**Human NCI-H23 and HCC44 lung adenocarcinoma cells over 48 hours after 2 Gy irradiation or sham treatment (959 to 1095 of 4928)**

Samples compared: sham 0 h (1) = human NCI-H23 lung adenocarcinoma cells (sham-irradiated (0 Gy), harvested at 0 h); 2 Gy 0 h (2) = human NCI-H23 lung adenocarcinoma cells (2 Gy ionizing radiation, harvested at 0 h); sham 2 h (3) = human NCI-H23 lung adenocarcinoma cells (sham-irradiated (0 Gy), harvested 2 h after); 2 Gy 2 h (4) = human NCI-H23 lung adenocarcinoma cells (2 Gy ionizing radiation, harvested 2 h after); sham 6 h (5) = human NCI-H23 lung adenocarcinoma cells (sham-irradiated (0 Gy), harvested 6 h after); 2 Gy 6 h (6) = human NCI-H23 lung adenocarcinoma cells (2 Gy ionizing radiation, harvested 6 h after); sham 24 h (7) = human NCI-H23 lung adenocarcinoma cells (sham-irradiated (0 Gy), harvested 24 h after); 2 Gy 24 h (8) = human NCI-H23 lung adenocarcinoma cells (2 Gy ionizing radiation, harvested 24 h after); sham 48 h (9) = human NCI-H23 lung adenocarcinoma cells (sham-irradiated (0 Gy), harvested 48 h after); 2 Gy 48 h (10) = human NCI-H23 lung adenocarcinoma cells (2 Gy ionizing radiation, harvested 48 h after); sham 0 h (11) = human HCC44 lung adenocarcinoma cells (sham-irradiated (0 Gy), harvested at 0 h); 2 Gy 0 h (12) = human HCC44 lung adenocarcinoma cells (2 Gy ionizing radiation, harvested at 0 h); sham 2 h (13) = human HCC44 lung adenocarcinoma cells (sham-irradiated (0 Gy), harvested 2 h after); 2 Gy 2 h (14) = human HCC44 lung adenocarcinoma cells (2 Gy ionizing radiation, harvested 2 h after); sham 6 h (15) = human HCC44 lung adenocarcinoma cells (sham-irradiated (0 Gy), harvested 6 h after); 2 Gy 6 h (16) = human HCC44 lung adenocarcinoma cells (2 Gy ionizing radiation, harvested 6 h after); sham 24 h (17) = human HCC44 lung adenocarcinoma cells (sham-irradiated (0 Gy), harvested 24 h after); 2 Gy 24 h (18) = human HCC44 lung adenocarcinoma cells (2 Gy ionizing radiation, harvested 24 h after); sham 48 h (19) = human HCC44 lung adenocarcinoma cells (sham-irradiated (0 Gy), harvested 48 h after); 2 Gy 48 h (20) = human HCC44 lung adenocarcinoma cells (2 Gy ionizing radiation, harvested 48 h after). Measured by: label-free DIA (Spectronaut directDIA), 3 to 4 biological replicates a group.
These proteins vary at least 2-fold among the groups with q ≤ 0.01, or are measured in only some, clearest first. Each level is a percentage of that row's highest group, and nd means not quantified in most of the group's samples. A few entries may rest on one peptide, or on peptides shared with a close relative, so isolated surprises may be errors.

gene	sham 0 h (1)	2 Gy 0 h (2)	sham 2 h (3)	2 Gy 2 h (4)	sham 6 h (5)	2 Gy 6 h (6)	sham 24 h (7)	2 Gy 24 h (8)	sham 48 h (9)	2 Gy 48 h (10)	sham 0 h (11)	2 Gy 0 h (12)	sham 2 h (13)	2 Gy 2 h (14)	sham 6 h (15)	2 Gy 6 h (16)	sham 24 h (17)	2 Gy 24 h (18)	sham 48 h (19)	2 Gy 48 h (20)
SDR39U1	36	34	16	32	27	25	24	22	34	31	72	64	61	62	58	58	68	69	70	100
FZD7	22	27	22	27	28	29	27	28	40	28	87	97	60	65	75	75	85	88	100	100
FMNL2	71	74	61	65	76	61	70	73	100	88	36	33	28	31	27	27	26	32	33	38
SLC35C1	32	26	19	34	28	18	23	24	16	25	89	82	90	82	78	94	86	100	68	72
LBR	43	40	35	39	40	36	33	36	26	29	100	91	87	80	86	86	79	94	71	91
MOV10	30	28	31	39	34	33	43	43	52	46	87	89	100	84	83	82	85	88	83	99
MARVELD2	25	39	25	28	28	27	23	25	28	24	71	65	64	66	71	69	87	84	85	100
TPRA1	16	23	18	29	8	27	25	14	17	23	100	82	59	39	47	62	59	95	69	62
EVA1A	nd	nd	nd	26	nd	nd	nd	8	nd	nd	69	83	98	79	81	100	68	41	77	53
NPC2	25	31	28	22	25	26	23	24	23	24	60	64	49	55	54	60	64	66	100	81
ISOC1	90	83	85	70	77	85	76	76	86	100	26	34	22	29	35	31	30	31	32	32
PLD2	78	88	69	79	92	76	88	89	100	84	36	35	35	38	36	34	30	38	34	35
PKN1	32	27	26	34	30	29	31	35	44	48	73	70	82	63	71	68	100	72	94	99
ZNF768	100	77	92	57	64	78	74	70	89	88	20	42	30	29	24	27	38	29	45	41
KNL1	62	65	74	82	82	88	79	100	68	72	30	28	48	47	37	51	33	35	33	36
BAZ1A	33	24	23	28	23	22	23	23	18	16	99	91	85	69	100	87	63	88	49	65
CGB3/CGB7/CGB2	nd	nd	nd	19	nd	nd	nd	nd	nd	nd	94	100	86	93	88	90	28	36	11	11
STEAP2	22	25	27	24	41	21	18	28	40	27	81	74	61	71	60	76	87	85	93	100
CEP135	84	81	100	87	91	89	87	88	81	77	40	47	46	48	43	46	27	38	32	26
CROCC	65	69	82	61	59	80	87	78	86	100	26	25	22	28	22	23	24	27	27	27
GLOD4	56	61	81	75	62	77	81	89	100	100	22	20	20	20	22	22	36	22	29	24
TLCD3A	19	16	18	21	13	20	15	15	18	nd	100	94	79	70	82	83	74	78	73	92
RAD17	68	68	72	95	76	89	96	98	91	100	30	27	22	23	39	14	17	17	33	16
WIPF1	17	25	24	18	16	23	16	22	18	25	99	100	85	73	100	93	57	63	91	57
SCO2	47	41	32	44	42	32	33	35	27	25	90	100	75	83	82	88	74	82	79	90
STMN1	48	61	73	57	49	79	71	75	94	100	19	20	18	22	22	17	34	17	35	22
GNAS	32	37	27	30	35	33	30	32	35	31	82	83	65	74	73	78	85	85	91	100
RAD1	58	54	84	68	70	85	97	100	94	98	22	19	26	21	24	21	25	20	28	18
BRIX1	100	66	71	67	70	59	68	65	81	64	16	28	16	16	20	16	20	23	21	25
ANP32E	50	54	92	66	59	81	87	85	100	98	15	16	17	23	22	20	33	17	36	22
OLA1	59	62	75	78	65	82	83	100	96	89	23	20	26	25	25	26	40	24	30	23
CPVL	99	100	81	78	86	85	78	83	63	79	nd	nd	nd	nd	nd	12	nd	nd	nd	nd
CAMK2D	28	27	28	33	30	31	30	36	47	50	61	48	72	58	49	57	67	59	95	100
HJURP	52	49	71	75	64	77	68	100	71	92	19	18	25	23	24	25	22	24	22	21
DBT	32	32	26	24	29	24	29	29	38	30	77	71	63	65	63	64	68	74	85	100
PCIF1	58	50	67	57	59	69	69	73	100	77	30	26	37	37	35	34	35	36	40	43
SDF4	28	41	33	31	30	30	28	26	27	24	100	82	78	93	84	87	89	94	96	83
STK24	36	39	36	41	36	37	39	38	39	41	95	96	100	91	96	100	93	84	91	86
SMPD4	100	81	67	79	72	55	53	48	42	34	93	73	60	74	81	74	29	50	17	21
CIC	29	29	31	26	32	30	36	32	42	39	92	87	87	87	99	98	83	89	100	87
GLIPR2	89	100	95	70	87	75	82	72	64	68	33	30	25	31	34	26	30	34	28	24
TCF12	36	32	42	40	36	32	40	32	38	36	54	80	95	84	81	91	82	69	100	79
HSPBAP1	28	45	36	56	46	54	60	79	91	100	nd	nd	8	nd	nd	nd	16	nd	nd	16
RCN1	17	22	16	16	15	17	18	15	19	19	45	37	44	52	44	49	71	84	100	77
DTX3L	11	12	16	14	16	11	11	15	15	14	67	59	100	80	95	95	84	84	74	90
KANSL3	100	80	76	63	86	78	80	62	55	41	32	31	28	32	33	27	27	34	26	25
PRKCD	25	28	30	35	31	33	36	42	55	63	56	54	100	73	86	94	73	79	63	88
RBMS2	38	32	33	44	42	34	35	26	27	28	89	100	89	88	85	78	66	72	59	70
MT-ND3	32	34	27	27	28	26	23	25	25	25	78	70	70	67	82	82	83	91	100	96
ABCE1	35	36	36	42	41	39	39	43	45	42	92	100	100	88	94	96	93	89	97	93
TMSB4X	47	54	90	59	56	83	81	81	96	100	16	19	12	17	25	15	30	13	32	20
CARMIL1	62	68	65	68	80	73	77	81	100	93	34	31	40	44	43	45	34	38	42	47
NUDT12	100	95	82	81	87	87	92	90	99	83	35	31	30	28	29	27	34	32	34	28
SV2A	59	57	48	53	58	59	74	68	100	76	nd	nd	nd	nd	nd	nd	nd	nd	13	nd
METTL15	33	35	23	27	30	24	30	31	40	35	86	69	67	73	69	65	68	81	83	100
RAB3B	nd	13	nd	49	15	11	7	10	16	nd	96	90	100	71	83	61	61	72	53	71
CACNA2D1	92	100	81	75	85	88	91	83	86	91	9	nd	nd	43	9	nd	nd	22	nd	nd
PPDPF	20	29	22	21	26	19	22	24	23	25	72	64	66	56	55	61	61	72	100	58
STAU2	30	26	33	39	33	34	33	35	34	38	83	83	100	83	84	87	72	73	66	78
MANEA	100	98	64	71	84	68	84	69	80	68	nd	nd	34	19	21	31	16	22	8	29
SLC38A10	37	39	29	34	37	34	29	30	30	27	100	95	90	91	89	90	69	75	69	73
FARP1	29	32	25	29	32	28	33	35	41	32	84	86	77	74	73	79	72	88	83	100
CBL	62	64	70	65	62	72	81	85	98	100	23	22	43	33	29	31	38	32	33	32
R3HDM2	72	72	85	100	77	72	77	74	86	90	19	23	30	29	32	29	18	28	25	23
ORMDL2	82	81	70	76	74	66	40	45	24	31	100	90	83	91	77	83	45	62	46	46
CRYZ	100	98	79	84	92	87	81	89	93	99	41	40	34	36	33	35	33	36	35	41
ASMTL	38	45	49	51	42	60	63	75	100	87	20	13	23	18	21	24	31	21	29	21
MGAT2	47	44	30	41	41	33	31	33	31	32	100	98	90	87	86	91	81	92	81	89
LAMB3	30	nd	14	48	24	28	19	17	11	nd	91	100	93	91	92	75	26	38	20	20
MPG	37	31	31	34	33	33	37	35	36	31	99	95	99	97	94	100	77	85	73	80
DNAH14	83	100	89	93	72	63	34	97	53	98	48	<1	79	58	32	76	76	89	54	30
CNN3	25	26	27	29	31	30	29	27	32	34	60	71	52	74	74	70	86	61	100	71
PDZD8	41	38	38	35	33	34	31	33	42	41	99	89	81	87	88	88	75	86	98	100
BCS1L	100	99	64	76	90	78	70	72	87	71	38	37	30	36	30	33	29	30	31	36
DFFA	53	61	86	65	52	82	85	78	90	100	20	21	18	23	22	20	35	19	34	18
SGO2	68	58	65	64	78	75	72	100	53	47	33	39	25	32	19	33	20	31	19	19
ADCK1	100	96	59	76	93	71	69	74	78	65	28	29	34	35	25	31	31	33	31	40
TTC7B	32	31	14	22	27	23	21	28	26	41	90	96	100	97	77	79	78	84	71	99
NADSYN1	53	54	64	76	55	76	78	100	98	92	22	19	27	21	21	24	37	22	27	25
GNPNAT1	31	34	34	33	31	34	32	32	33	35	89	87	100	92	92	84	90	87	93	95
CAT	24	30	23	21	24	24	27	27	39	37	52	55	45	50	48	51	67	67	100	89
CRLF3	52	59	69	68	60	74	77	93	99	100	23	20	25	20	22	19	33	17	24	17
FDPS	50	48	60	61	55	69	74	84	100	87	25	24	23	21	22	24	39	23	36	31
VRK1	45	29	22	25	23	23	21	22	14	16	97	91	77	76	100	86	52	78	38	37
CD276	18	26	19	19	22	25	25	25	32	27	51	55	48	52	56	54	68	65	100	75
HS1BP3	64	64	73	59	60	64	70	76	86	100	19	26	18	20	25	23	30	22	36	22
CIAO2B	72	77	96	85	68	99	85	95	90	100	22	24	21	27	28	25	33	23	33	26
IVNS1ABP	42	43	52	51	39	61	83	96	100	80	9	13	26	13	10	11	26	10	21	11
MGME1	38	40	26	32	36	33	31	33	36	29	78	69	71	73	69	76	76	86	86	100
RNF114	81	77	97	91	79	94	96	94	100	96	26	36	25	33	34	30	28	26	34	26
TMCO3	31	23	23	29	25	23	24	26	28	10	99	63	81	72	77	87	76	91	91	100
PPM1A	55	51	64	61	53	65	70	78	100	99	22	22	23	22	22	22	31	20	26	19
LHPP	33	35	55	46	35	46	56	65	100	94	nd	nd	nd	10	nd	nd	7	nd	nd	8
ZNF239	17	18	15	16	26	26	24	19	15	23	67	57	82	61	74	93	61	88	76	100
SCCPDH	37	38	29	34	34	32	29	30	31	29	88	94	77	73	77	83	72	82	84	100
LRRC8E	35	33	30	30	33	29	32	31	31	34	100	97	86	96	90	100	73	90	69	76
ACYP2	95	90	97	97	96	95	90	100	94	100	36	25	38	41	44	33	53	35	35	41
AMFR	38	37	32	36	40	35	33	35	33	36	100	93	87	89	89	94	84	88	85	97
CPNE8	90	100	72	84	93	80	77	75	74	77	40	33	40	39	33	37	34	35	33	38
GSTCD	36	35	55	59	45	53	64	77	100	95	17	18	19	17	21	16	19	13	20	22
RBM3	87	51	49	44	75	41	44	25	11	11	86	100	64	74	91	66	61	85	59	53
SIRT6	100	72	55	47	60	60	53	51	43	44	47	37	31	42	38	32	23	26	19	16
ARHGEF10	63	65	71	79	66	82	87	100	88	78	24	13	37	30	30	29	40	25	29	30
RNPEP	50	52	69	68	60	74	81	92	100	95	21	20	22	20	21	23	39	19	34	25
CHCHD5	71	100	98	75	72	82	89	88	77	77	25	28	32	34	24	25	29	18	22	19
MAVS	31	36	29	25	27	26	25	24	25	25	75	79	59	70	76	74	74	79	100	86
CBX6	42	31	43	29	37	34	22	29	14	nd	100	97	100	57	81	60	80	79	76	78
PLXND1	7	19	26	15	33	21	14	18	20	18	28	24	20	21	25	24	34	54	100	81
GLMP	25	32	27	30	22	27	25	23	31	39	100	96	60	69	80	81	75	65	97	75
LDAH	33	36	36	34	34	33	29	32	34	39	88	98	85	86	74	87	78	88	86	100
NFKBIE	68	67	71	84	57	86	80	89	91	100	nd	nd	8	11	14	14	14	18	18	7
KLHL11	47	52	60	52	48	61	68	85	100	91	22	nd	22	16	27	19	40	16	21	33
MBLAC2	39	42	34	40	40	34	36	34	32	34	73	80	64	68	68	74	78	79	100	93
TFPI	39	43	37	38	39	27	26	27	32	30	72	78	77	83	94	87	78	100	88	82
EBNA1BP2	100	64	70	59	64	59	67	60	74	63	18	30	15	15	21	15	20	21	26	28
USP3	47	40	32	40	38	35	31	35	23	26	89	73	86	86	88	100	62	78	53	56
ZZZ3	24	19	13	12	20	12	19	14	16	25	92	100	52	52	84	82	59	83	68	48
STC1	25	32	21	20	22	23	39	45	62	100	12	7	8	11	9	nd	nd	nd	nd	nd
MPZL1	34	44	32	35	34	32	30	25	27	28	64	71	54	58	67	62	70	70	100	74
HSP90AB1	55	60	90	79	69	90	85	96	94	100	24	26	23	24	26	26	35	23	29	21
POC5	65	67	68	70	74	67	65	74	100	89	32	36	36	32	30	34	24	35	27	25
MKKS	39	45	38	34	39	28	27	26	21	19	74	52	57	74	74	71	79	77	100	73
CEP97	53	56	68	71	61	73	71	81	100	94	24	24	32	27	29	24	33	27	25	22
PPIC	45	42	32	40	44	40	35	36	26	27	100	83	70	83	79	78	67	79	78	76
DIS3L2	68	62	83	80	69	81	87	94	99	100	24	26	25	26	31	28	34	25	30	27
ENTR1	31	32	27	25	23	28	21	23	14	23	52	54	69	57	62	53	84	77	100	54
AMIGO2	15	13	nd	18	12	11	12	15	nd	nd	100	97	88	74	79	83	80	82	65	63
LRRC8A	36	39	30	35	37	35	31	31	33	31	94	100	83	86	86	88	67	77	65	73
PM20D2	35	34	45	50	48	48	69	78	84	100	nd	nd	nd	33	15	23	11	nd	12	nd
SH3BP1	43	78	74	51	64	86	79	79	77	100	14	16	14	18	17	10	18	17	23	15
MARCHF6	40	39	34	34	38	39	32	33	24	26	89	87	84	89	84	91	84	90	81	100
MARS1	71	72	75	78	75	81	81	88	100	87	38	37	37	37	38	36	42	37	38	38
RALBP1	32	25	25	39	22	23	35	35	37	30	68	61	57	76	89	62	76	100	60	60
TWF1	64	64	91	82	69	88	88	100	87	96	28	30	26	24	31	27	34	27	29	25
GNAI2	33	34	27	28	32	29	31	30	35	30	99	95	81	82	84	91	93	100	82	93
MALT1	64	62	78	90	80	78	81	100	84	84	22	19	28	22	20	21	34	26	16	22
RDH10	40	37	32	38	35	33	31	33	38	34	70	66	58	54	58	60	68	75	90	100